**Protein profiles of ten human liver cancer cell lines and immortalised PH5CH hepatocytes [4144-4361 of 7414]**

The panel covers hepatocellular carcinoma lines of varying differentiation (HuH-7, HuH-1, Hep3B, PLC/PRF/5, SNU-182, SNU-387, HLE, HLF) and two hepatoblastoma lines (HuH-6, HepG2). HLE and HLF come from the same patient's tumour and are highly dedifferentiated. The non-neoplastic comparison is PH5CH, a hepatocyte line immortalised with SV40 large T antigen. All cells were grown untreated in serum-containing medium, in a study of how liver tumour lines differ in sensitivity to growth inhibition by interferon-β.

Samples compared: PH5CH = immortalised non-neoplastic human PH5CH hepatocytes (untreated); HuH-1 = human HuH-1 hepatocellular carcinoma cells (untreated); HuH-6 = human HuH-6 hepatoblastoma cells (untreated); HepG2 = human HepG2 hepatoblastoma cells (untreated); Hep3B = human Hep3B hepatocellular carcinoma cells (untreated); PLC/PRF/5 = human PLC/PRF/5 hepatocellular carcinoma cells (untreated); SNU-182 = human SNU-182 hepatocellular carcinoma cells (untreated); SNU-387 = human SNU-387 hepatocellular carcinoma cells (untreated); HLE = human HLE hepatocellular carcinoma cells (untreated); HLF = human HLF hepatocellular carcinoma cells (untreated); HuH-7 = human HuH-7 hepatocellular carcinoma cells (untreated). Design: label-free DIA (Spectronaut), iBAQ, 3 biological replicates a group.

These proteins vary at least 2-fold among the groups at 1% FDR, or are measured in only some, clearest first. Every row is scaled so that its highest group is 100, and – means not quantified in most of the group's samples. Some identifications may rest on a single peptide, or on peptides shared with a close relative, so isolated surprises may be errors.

symbol	protein	PH5CH	HuH-1	HuH-6	HepG2	Hep3B	PLC/PRF/5	SNU-182	SNU-387	HLE	HLF	HuH-7
RSL24D1	Probable ribosome biogenesis protein RLP24	53	78	54	80	55	71	22	29	100	65	39
SCAF4	SR-related and CTD-associated factor 4	68	45	90	76	100	93	61	27	48	55	69
DPP7	Dipeptidyl peptidase 2	11	40	–	–	34	–	46	100	–	–	69
ABHD10	Palmitoyl-protein thioesterase ABHD10, mitochondrial	32	56	44	84	67	43	100	47	31	32	64
POLR1E	DNA-directed RNA polymerase I subunit RPA49	57	72	65	47	50	56	57	28	93	100	45
SCAMP1	Secretory carrier-associated membrane protein 1	32	30	22	35	23	24	86	100	79	55	47
SULT1A2	Sulfotransferase 1A2	–	–	19	100	16	–	–	–	–	–	–
CYB5B	Cytochrome b5 type B	36	43	39	55	23	100	30	21	29	32	62
ATP6V1B2	V-type proton ATPase subunit B, brain isoform	69	27	41	78	46	76	33	72	72	46	100
STIM1	Stromal interaction molecule 1	39	69	46	100	69	77	57	86	68	66	39
SHOC2	Leucine-rich repeat protein SHOC-2	94	49	36	34	46	70	70	96	100	87	43
NELFA	Negative elongation factor A	80	59	68	84	93	53	56	31	71	68	100
TOP2A	DNA topoisomerase 2-alpha	94	57	93	49	100	70	43	43	71	81	90
PDSS1	All trans-polyprenyl-diphosphate synthase PDSS1	72	37	73	75	46	52	6	85	100	20	–
ZNF732	Zinc finger protein 732	35	–	33	17	100	13	–	–	–	–	–
POP1	Ribonucleases P/MRP protein subunit POP1	100	91	45	36	45	33	51	22	84	40	45
UBP1	Upstream-binding protein 1	31	58	55	56	35	14	37	68	50	31	100
BRF1	Transcription factor IIIB 90 kDa subunit	69	1	48	54	30	74	100	44	37	57	–
SUPT6H	Transcription elongation factor SPT6	35	24	61	32	41	100	30	17	22	22	47
NABP1	SOSS complex subunit B2	80	54	100	16	67	34	67	26	83	63	35
RGPD5	RANBP2-like and GRIP domain-containing protein 5/6	13	21	100	17	13	31	55	36	15	19	17
IFT46	Intraflagellar transport protein 46 homolog	46	–	33	12	–	–	100	77	90	87	19
NFKB1	Nuclear factor NF-kappa-B p105 subunit	64	41	39	61	100	58	26	42	48	46	74
PMPCB	Mitochondrial-processing peptidase subunit beta	56	58	80	100	75	51	66	44	39	38	68
TMEM245	Transmembrane protein 245	26	21	57	58	26	65	70	100	25	27	44
OTUD5	OTU domain-containing protein 5	35	55	67	40	30	76	16	63	70	100	85
CHD1	Chromodomain-helicase-DNA-binding protein 1	73	90	60	71	70	66	44	32	90	100	53
NDUFAF3	NADH dehydrogenase [ubiquinone] 1 alpha subcomplex assembly factor 3	39	85	40	63	74	100	33	56	68	66	62
PDP2	[Pyruvate dehydrogenase [acetyl-transferring]]-phosphatase 2, mitochondrial	71	25	12	100	18	27	15	–	31	40	43
THNSL1	Threonine synthase-like 1	21	86	100	85	55	30	43	39	37	35	100
B3GAT3	Galactosylgalactosylxylosylprotein 3-beta-glucuronosyltransferase 3	41	57	57	52	41	50	100	43	32	34	57
ARMH3	Armadillo-like helical domain-containing protein 3	31	39	60	49	16	100	29	54	53	79	46
ARPC2	Actin-related protein 2/3 complex subunit 2	42	43	46	38	53	37	70	100	26	37	45
KANK1	KN motif and ankyrin repeat domain-containing protein 1	18	39	85	100	67	37	59	29	10	–	66
NME7	Nucleoside diphosphate kinase homolog 7	80	65	8	9	61	46	60	100	80	81	7
NRAS	GTPase NRas	53	31	45	45	37	39	47	100	73	62	49
NUBP1	Cytosolic Fe-S cluster assembly factor NUBP1	71	49	54	100	51	57	48	98	55	58	40
SFXN1	Sideroflexin-1	37	48	59	53	28	39	100	56	44	34	38
APRT	Adenine phosphoribosyltransferase	38	84	39	100	68	43	77	45	46	61	79
DCTN2	Dynactin subunit 2	57	29	22	18	39	22	37	100	83	40	38
KIF20B	Kinesin-like protein KIF20B	100	75	67	30	34	47	21	21	77	66	36
UBXN7	UBX domain-containing protein 7	98	65	90	61	40	19	100	47	47	51	62
MAB21L4	Protein mab-21-like 4	–	–	100	3	54	–	–	–	–	–	–
TMEM209	Transmembrane protein 209	58	37	54	45	56	31	51	100	40	44	34
PHIP	PH-interacting protein	67	65	37	70	50	25	48	60	51	36	100
BCAR1	Breast cancer anti-estrogen resistance protein 1	100	41	20	24	72	13	40	59	29	97	44
RAB11B	Ras-related protein Rab-11B	82	27	29	33	67	42	66	100	68	53	99
REEP5	Receptor expression-enhancing protein 5	33	56	26	43	26	66	59	100	78	54	42
CTNND1	Catenin delta-1	55	82	57	72	100	74	66	61	40	42	63
TM9SF4	Transmembrane 9 superfamily member 4	42	49	71	100	68	37	51	67	33	45	67
CCDC14	Coiled-coil domain-containing protein 14	99	26	79	34	41	9	–	68	32	32	100
RSL1D1	Ribosomal L1 domain-containing protein 1	42	52	64	100	43	57	55	29	47	63	34
ABL2	Tyrosine-protein kinase ABL2	100	21	37	38	65	43	71	41	48	52	38
PIK3CA	Phosphatidylinositol 4,5-bisphosphate 3-kinase catalytic subunit alpha isoform	23	29	15	31	38	16	65	100	20	14	34
PHLPP1	PH domain leucine-rich repeat-containing protein phosphatase 1	100	8	74	49	12	12	5	8	6	7	23
VKORC1L1	Vitamin K epoxide reductase complex subunit 1-like protein 1	53	52	50	70	61	100	86	85	41	38	36
ZDHHC8	Palmitoyltransferase ZDHHC8	6	–	–	–	–	–	100	50	23	24	–
SEC22B	Vesicle-trafficking protein SEC22b	30	25	34	38	29	42	43	100	44	74	38
SPICE1	Spindle and centriole-associated protein 1	78	34	49	20	63	16	60	100	47	34	46
KIF3B	Kinesin-like protein KIF3B	73	52	28	42	33	71	72	53	83	100	36
AMFR	E3 ubiquitin-protein ligase AMFR	38	39	27	41	27	31	43	55	100	63	48
ZNF346	Zinc finger protein 346	46	33	55	47	31	17	100	30	80	61	34
CHD7	Chromodomain-helicase-DNA-binding protein 7	57	37	92	79	71	38	27	7	18	38	100
ZNF48	Zinc finger protein 48	48	–	14	50	100	30	72	–	44	41	36
MMUT	Methylmalonyl-CoA mutase, mitochondrial	63	62	36	96	79	100	55	51	61	63	48
MAGEA12	Melanoma-associated antigen 12	–	76	9	–	–	18	–	–	54	100	–
FUT11	GDP-fucose protein O-fucosyltransferase 4	50	13	–	5	7	58	63	12	54	100	19
SAAL1	Protein SAAL1	72	78	73	58	98	24	33	27	100	83	49
PRKRIP1	PRKR-interacting protein 1	100	51	49	32	62	60	31	23	46	45	58
ACTN3	Alpha-actinin-3	–	92	28	27	–	62	68	–	100	–	1
RALGAPA1	Ral GTPase-activating protein subunit alpha-1	24	16	24	100	24	44	57	21	22	23	38
NTMT1	N-terminal Xaa-Pro-Lys N-methyltransferase 1	70	66	100	60	86	49	82	26	77	70	54
DCTN3	Dynactin subunit 3	60	45	33	30	60	61	59	100	69	71	53
CCDC71L	Coiled-coil domain-containing protein 71L	–	–	–	–	–	–	100	9	–	7	–
MORC2	ATPase MORC2	64	44	41	61	100	29	39	34	22	31	90
DNTTIP2	Deoxynucleotidyltransferase terminal-interacting protein 2	70	100	76	91	46	68	52	39	82	79	45
GLB1L2	Beta-galactosidase-1-like protein 2	–	–	100	–	–	–	–	–	7	–	–
MYO19	Unconventional myosin-XIX	71	100	52	79	94	80	8	76	58	69	22
FOXK1	Forkhead box protein K1	100	73	61	54	65	34	70	84	50	58	31
NDUFA9	NADH dehydrogenase [ubiquinone] 1 alpha subcomplex subunit 9, mitochondrial	36	54	44	100	48	41	28	45	42	35	33
CTNNBIP1	Beta-catenin-interacting protein 1	4	–	–	100	74	–	–	10	29	–	4
RARS1	Arginine--tRNA ligase, cytoplasmic	47	63	71	57	38	56	100	57	78	62	44
IDI1	Isopentenyl-diphosphate Delta-isomerase 1	45	86	73	46	59	100	36	27	38	40	93
ZFP64	Zinc finger protein 64	61	10	46	60	35	43	100	–	4	32	42
MIOS	GATOR2 complex protein MIOS	30	27	55	31	49	30	44	30	53	100	20
CLK3	Dual specificity protein kinase CLK3	47	84	100	48	43	85	49	13	36	37	72
MGAT5	Alpha-1,6-mannosylglycoprotein 6-beta-N-acetylglucosaminyltransferase A	9	7	16	20	11	11	100	–	2	2	30
CDC34	Ubiquitin-conjugating enzyme E2 R1	41	72	55	52	97	42	62	28	56	46	100
ASPM	Abnormal spindle-like microcephaly-associated protein	36	100	47	30	69	46	27	3	29	90	70
GOLPH3L	Golgi phosphoprotein 3-like	57	50	50	28	100	72	44	36	38	44	53
NPRL3	GATOR1 complex protein NPRL3	37	39	23	30	21	20	–	8	82	100	23
NOMO2	BOS complex subunit NOMO2	63	60	83	100	85	90	55	74	44	46	93
CMTM6	CKLF-like MARVEL transmembrane domain-containing protein 6	17	17	16	17	13	21	14	100	20	19	39
PDLIM1	PDZ and LIM domain protein 1	46	59	95	52	45	18	45	100	39	10	59
RAPGEF6	Rap guanine nucleotide exchange factor 6	53	45	17	51	47	38	49	34	100	84	28
DUS1L	tRNA-dihydrouridine(16/17) synthase [NAD(P)(+)]-like	25	96	83	100	30	62	82	13	23	37	55
SLC25A10	Mitochondrial dicarboxylate carrier	26	90	37	100	37	54	42	35	38	25	33
DACT2	Dapper homolog 2	–	–	–	–	68	100	–	–	–	–	17
TMEM51	Transmembrane protein 51	16	11	42	34	47	10	–	100	36	48	–
CBL	E3 ubiquitin-protein ligase CBL	47	22	31	30	38	59	59	48	100	58	25
PPA1	Inorganic pyrophosphatase	49	100	67	49	37	89	92	37	72	60	66
ALPK2	Alpha-protein kinase 2	12	5	–	–	–	–	29	–	100	69	–
SUB1	Activated RNA polymerase II transcriptional coactivator p15	61	41	44	100	87	36	73	54	37	35	50
CORO1C	Coronin-1C	69	47	55	59	73	42	48	87	100	96	76
MEF2B	Myocyte-specific enhancer factor 2B	76	15	22	17	41	9	20	100	20	14	46
RAB11FIP4	Rab11 family-interacting protein 4	17	35	28	51	49	100	33	–	35	29	51
MITF	Microphthalmia-associated transcription factor	28	13	60	–	23	–	22	100	76	61	–
UBE4A	Ubiquitin conjugation factor E4 A	29	95	59	56	60	100	82	52	88	58	56
LIPT2	Octanoyl-[acyl-carrier-protein]:protein N-octanoyltransferase LIPT2, mitochondrial	–	–	49	31	10	21	100	25	7	–	–
CISD2	CDGSH iron-sulfur domain-containing protein 2	60	53	43	74	31	100	48	44	41	46	38
MRPS10	Small ribosomal subunit protein uS10m	56	83	75	100	35	81	64	45	49	52	50
KDM5C	Lysine-specific demethylase 5C	59	49	51	55	24	51	71	73	62	68	100
NHSL3	NHS-like protein 3	34	100	66	21	72	53	43	45	37	12	48
OXA1L	Mitochondrial inner membrane protein OXA1L	58	84	68	100	93	48	39	24	68	46	43
PPP2R2A	Serine/threonine-protein phosphatase 2A 55 kDa regulatory subunit B alpha isoform	30	42	49	47	71	57	27	40	75	49	100
FBXL6	F-box/LRR-repeat protein 6	94	38	100	79	64	16	54	–	52	53	55
DYNC1LI1	Cytoplasmic dynein 1 light intermediate chain 1	40	59	40	38	44	55	44	100	55	48	72
GREM1	Gremlin-1	74	–	–	–	–	–	100	17	–	–	–
NECTIN3	Nectin-3	13	–	–	27	35	–	–	53	83	46	100
PCTP	Phosphatidylcholine transfer protein	–	94	55	94	43	73	–	100	20	–	97
SNCA	Alpha-synuclein	18	–	–	–	–	–	10	13	100	93	–
RNF214	RING finger protein 214	26	45	55	44	44	58	49	46	100	78	36
DCTN1	Dynactin subunit 1	65	62	48	41	61	76	62	100	96	80	60
CD74	HLA class II histocompatibility antigen gamma chain	–	–	40	80	23	–	–	100	–	–	–
SLC19A1	Reduced folate transporter	97	57	59	100	73	64	66	27	66	57	49
HHEX	Hematopoietically-expressed homeobox protein HHEX	–	36	–	35	85	16	–	–	–	–	100
MYO1A	Unconventional myosin-Ia	46	100	62	62	49	39	51	49	32	33	52
RLIG1	RNA ligase 1	30	100	67	26	26	70	70	38	79	93	34
MATN2	Matrilin-2	37	14	–	–	7	–	100	–	47	28	17
SERPINA6	Corticosteroid-binding globulin	–	15	–	17	12	100	–	–	–	–	23
MCL1	Induced myeloid leukemia cell differentiation protein Mcl-1	76	75	86	63	90	17	64	100	38	37	50
GOLGA4	Golgin subfamily A member 4	38	55	79	58	23	59	51	38	53	32	100
MUC13	Mucin-13	–	41	11	–	10	100	6	–	13	6	20
DPF3	Zinc finger protein DPF3	100	–	–	–	5	2	–	–	10	27	–
HSP90AB4P	Putative heat shock protein HSP 90-beta 4	16	78	64	86	31	100	46	13	46	75	41
ATAD1	Outer mitochondrial transmembrane helix translocase	37	51	73	60	31	52	100	31	55	49	29
RALBP1	RalA-binding protein 1	25	25	33	13	23	27	100	58	50	61	30
STXBP3	Syntaxin-binding protein 3	35	48	31	51	29	66	72	100	55	45	38
CDCA3	Cell division cycle-associated protein 3	81	73	100	15	54	37	11	23	77	58	74
LIAT1	Protein LIAT1	6	–	–	–	49	100	23	21	12	25	–
RAB6B	Ras-related protein Rab-6B	27	–	48	–	12	37	100	–	22	4	38
GMPS	GMP synthase [glutamine-hydrolyzing]	100	64	83	64	80	56	68	56	71	81	38
NSA2	Ribosome biogenesis protein NSA2 homolog	64	94	67	79	47	60	61	37	100	91	44
FAF2	FAS-associated factor 2	52	38	52	33	47	45	100	50	71	56	61
TNFRSF21	Tumor necrosis factor receptor superfamily member 21	32	19	52	76	18	13	27	30	26	20	100
SART3	Spliceosome associated factor 3, U4/U6 recycling protein	59	67	83	100	83	80	51	44	57	58	78
SAMD4B	Protein Smaug homolog 2	49	30	34	15	26	38	100	78	86	64	36
C6orf120	UPF0669 protein C6orf120	29	39	33	49	47	100	25	58	63	69	59
TBC1D24	TBC1 domain family member 24	86	78	29	94	83	58	100	66	47	53	51
MRPL51	Large ribosomal subunit protein mL51	30	80	68	100	49	51	41	13	34	34	51
MTFMT	Methionyl-tRNA formyltransferase, mitochondrial	33	53	56	100	29	46	60	15	26	25	97
TMEM230	Transmembrane protein 230	40	27	33	47	24	24	30	100	67	50	31
NAAA	N-acylethanolamine-hydrolyzing acid amidase	58	46	12	78	5	–	20	100	–	6	28
KHNYN	Protein KHNYN	12	44	19	100	33	38	52	38	37	47	15
GTF3C5	General transcription factor 3C polypeptide 5	55	83	100	85	58	52	53	35	57	56	91
MAU2	MAU2 chromatid cohesion factor homolog	57	49	59	51	55	44	100	12	10	37	100
MB21D2	Nucleotidyltransferase MB21D2	50	7	44	38	33	10	100	66	74	83	41
RC3H1	Roquin-1	32	77	74	86	81	38	17	13	22	52	100
STK3	Serine/threonine-protein kinase 3	100	18	44	15	16	22	45	24	47	24	23
EXOC3	Exocyst complex component 3	72	84	33	59	79	74	97	100	58	62	35
METAP1	Methionine aminopeptidase 1	61	74	44	55	46	85	66	34	100	92	38
ERC1	ELKS/Rab6-interacting/CAST family member 1	41	40	47	33	31	54	20	66	100	92	33
RBM28	RNA-binding protein 28	67	100	81	80	38	100	63	46	63	61	64
C9orf50	Uncharacterized protein C9orf50	100	82	42	32	78	44	33	47	85	77	43
CDC6	Cell division control protein 6 homolog	100	53	54	31	80	46	32	23	94	73	37
ETV6	Transcription factor ETV6	67	–	16	20	43	20	33	100	13	13	13
ARPC1B	Actin-related protein 2/3 complex subunit 1B	48	55	46	41	57	51	80	100	33	41	43
SAR1B	Small COPII coat GTPase SAR1B	43	100	30	52	26	94	56	67	51	55	40
CHCHD6	MICOS complex subunit MIC25	34	59	40	100	65	41	87	56	32	30	54
UNG	Uracil-DNA glycosylase	56	50	62	100	32	31	27	27	68	50	63
NSUN4	5-cytosine rRNA methyltransferase NSUN4	44	75	73	100	39	49	37	26	40	41	38
PPP1CB	Serine/threonine-protein phosphatase PP1-beta catalytic subunit	48	46	56	45	34	46	100	38	57	58	35
TMEM160	Transmembrane protein 160	40	85	46	52	48	93	35	53	62	54	100
ERBB2	Receptor tyrosine-protein kinase erbB-2	69	32	40	92	100	86	61	80	62	77	77
CYFIP1	Cytoplasmic FMR1-interacting protein 1	59	63	54	55	51	59	40	100	68	73	55
HEATR6	HEAT repeat-containing protein 6	44	23	19	55	53	35	100	80	96	84	32
ADD1	Alpha-adducin	37	42	90	49	62	48	40	76	38	51	100
GCFC2	Intron Large complex component GCFC2	38	99	30	75	72	81	86	29	89	100	40
ONECUT1	Hepatocyte nuclear factor 6	–	15	–	–	100	66	–	–	–	–	61
NBAS	NBAS subunit of NRZ tethering complex	31	77	36	91	37	63	100	85	67	72	73
GGA2	ADP-ribosylation factor-binding protein GGA2	70	17	62	90	70	12	37	50	100	85	58
FAM171A2	Protein FAM171A2	100	–	–	37	69	–	61	23	–	–	24
ZMAT3	Zinc finger matrin-type protein 3	6	15	100	96	14	–	12	–	–	–	–
PEX14	Peroxisomal membrane protein PEX14	62	24	42	46	28	14	36	100	80	37	29
OPA3	Optic atrophy 3 protein	21	39	23	62	50	100	52	48	43	41	36
TARS1	Threonine--tRNA ligase 1, cytoplasmic	96	50	61	45	93	57	100	75	53	49	47
DCAF13	DDB1- and CUL4-associated factor 13	78	90	76	100	67	69	55	30	94	66	46
PWP1	Periodic tryptophan protein 1 homolog	54	71	49	36	51	76	65	27	100	100	49
YWHAH	14-3-3 protein eta	55	41	66	28	100	47	42	95	58	76	50
FNIP1	Folliculin-interacting protein 1	6	–	–	5	–	–	13	15	100	25	–
ZBTB11	Zinc finger and BTB domain-containing protein 11	74	100	32	29	45	17	29	38	57	57	75
LGR4	Leucine-rich repeat-containing G-protein coupled receptor 4	13	27	9	20	23	26	10	–	19	57	100
EXOC8	Exocyst complex component 8	60	64	31	41	59	61	78	100	51	53	49
VDAC2	Non-selective voltage-gated ion channel VDAC2	62	100	85	75	52	42	87	54	64	62	46
ZNFX1	NFX1-type zinc finger-containing protein 1	45	63	63	22	22	46	34	65	100	85	23
CABIN1	Calcineurin-binding protein cabin-1	44	62	68	65	53	100	12	26	30	37	88
ACTMAP	Actin maturation protease	66	20	16	38	100	21	56	89	35	31	23
EIF4B	Eukaryotic translation initiation factor 4B	67	100	59	45	67	59	30	46	94	75	61
MINK1	Misshapen-like kinase 1	86	75	70	47	57	51	23	100	67	76	70
SRP14	Signal recognition particle 14 kDa protein	78	89	41	69	100	72	72	26	56	53	59
ZFAND6	AN1-type zinc finger protein 6	60	63	38	34	67	100	24	12	38	41	84
MTA1	Metastasis-associated protein MTA1	41	40	55	66	100	55	83	31	30	39	39
MRPL1	Large ribosomal subunit protein uL1m	61	74	63	100	38	54	60	41	46	46	51
BBX	HMG box transcription factor BBX	100	30	–	11	11	13	45	55	49	49	11
SETD7	Histone-lysine N-methyltransferase SETD7	83	34	34	–	45	68	63	69	32	54	100
SAMD1	Sterile alpha motif domain-containing protein 1	90	76	53	59	66	49	70	71	82	100	28
CRIPT	Cysteine-rich PDZ-binding protein	68	53	63	83	58	53	100	26	61	63	30
TUT1	Speckle targeted PIP5K1A-regulated poly(A) polymerase	100	38	57	55	74	31	26	15	91	70	44
DENND2B	DENN domain-containing protein 2B	25	19	36	25	100	26	69	19	18	17	12
FADS3	Fatty acid desaturase 3	43	22	100	33	7	24	35	34	45	70	30
NDUFS7	NADH dehydrogenase [ubiquinone] iron-sulfur protein 7, mitochondrial	43	60	31	100	60	58	47	63	42	44	49
TIMM50	Mitochondrial import inner membrane translocase subunit TIM50	40	100	47	63	71	65	63	35	62	58	58
YES1	Tyrosine-protein kinase Yes	73	86	70	96	34	74	72	100	53	52	62
PIK3R1	Phosphatidylinositol 3-kinase regulatory subunit alpha	30	45	36	40	45	32	100	56	29	29	39
R3HCC1	R3H and coiled-coil domain-containing protein 1	42	–	13	29	32	16	–	61	100	78	76
NHERF2	Na(+)/H(+) exchange regulatory cofactor NHE-RF2	45	41	6	11	20	10	56	100	3	42	15
LARS1	Leucine--tRNA ligase, cytoplasmic	58	83	59	55	44	68	100	78	82	74	42
RIC1	Guanine nucleotide exchange factor subunit RIC1	52	–	15	31	18	13	100	35	23	17	21